## Metabolite and lipid levels in mouse liver and kidney after metformin or saline treatment

Mice received either metformin or saline. Liver and kidney were collected seven days after treatment and analysed by untargeted LC-MS in positive ion mode. Metformin is a biguanide antidiabetic drug. It lowers hepatic glucose output, partly by inhibiting mitochondrial respiratory complex I and activating AMPK, and it is cleared largely unchanged by the kidney.

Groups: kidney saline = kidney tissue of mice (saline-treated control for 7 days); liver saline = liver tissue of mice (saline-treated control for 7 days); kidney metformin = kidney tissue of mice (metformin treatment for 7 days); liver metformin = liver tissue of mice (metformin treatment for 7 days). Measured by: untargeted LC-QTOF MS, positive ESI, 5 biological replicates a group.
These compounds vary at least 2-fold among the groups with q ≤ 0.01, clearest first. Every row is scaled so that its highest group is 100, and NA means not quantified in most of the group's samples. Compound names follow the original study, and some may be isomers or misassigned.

Arginine: kidney saline = 100, liver saline = 1, kidney metformin = 84, liver metformin = 1; CAR 2:0: kidney saline = 54, liver saline = 4, kidney metformin = 100, liver metformin = 1; SM 34:2;O2: kidney saline = 91, liver saline = 6, kidney metformin = 100, liver metformin = 5; LPC 16:1: kidney saline = 14, liver saline = 100, kidney metformin = 10, liver metformin = 58; Glutamic acid: kidney saline = 100, liver saline = 13, kidney metformin = 93, liver metformin = 14; PE 34:2: kidney saline = 24, liver saline = 100, kidney metformin = 21, liver metformin = 83; PE 38:6: kidney saline = 95, liver saline = 26, kidney metformin = 100, liver metformin = 22; CAR 3:0: kidney saline = 26, liver saline = 13, kidney metformin = 100, liver metformin = 6; SM 36:1;O2: kidney saline = 20, liver saline = 100, kidney metformin = 20, liver metformin = 81; Hypoxanthine: kidney saline = 100, liver saline = 22, kidney metformin = 80, liver metformin = 26; SM 42:3;O2: kidney saline = 100, liver saline = 42, kidney metformin = 91, liver metformin = 30; CAR 4:0: kidney saline = 100, liver saline = 38, kidney metformin = 87, liver metformin = 20; LPC 20:4: kidney saline = 34, liver saline = 83, kidney metformin = 30, liver metformin = 100; TG 52:4: kidney saline = 37, liver saline = 91, kidney metformin = 15, liver metformin = 100; Methionine: kidney saline = 100, liver saline = 28, kidney metformin = 80, liver metformin = 33.
LPC 20:3: kidney saline = 28, liver saline = 77, kidney metformin = 35, liver metformin = 100; Tryptophan: kidney saline = 100, liver saline = 39, kidney metformin = 78, liver metformin = 31; N6,N6,N6-Trimethyllysine: kidney saline = 100, liver saline = 37, kidney metformin = 96, liver metformin = 25; gamma-Butyrobetaine: kidney saline = 69, liver saline = 43, kidney metformin = 100, liver metformin = 64; TG 56:7: kidney saline = 36, liver saline = 92, kidney metformin = 58, liver metformin = 100; Phenylalanine: kidney saline = 100, liver saline = 53, kidney metformin = 94, liver metformin = 43.

Most of the variation follows tissue rather than treatment. Free arginine is high in kidney and barely detected in liver, as expected given the high hepatic arginase activity of the urea cycle. Triglycerides, lysophosphatidylcholines and PE 34:2 are higher in liver, while PE 38:6 and free amino acids such as glutamate, methionine, tryptophan and phenylalanine are higher in kidney.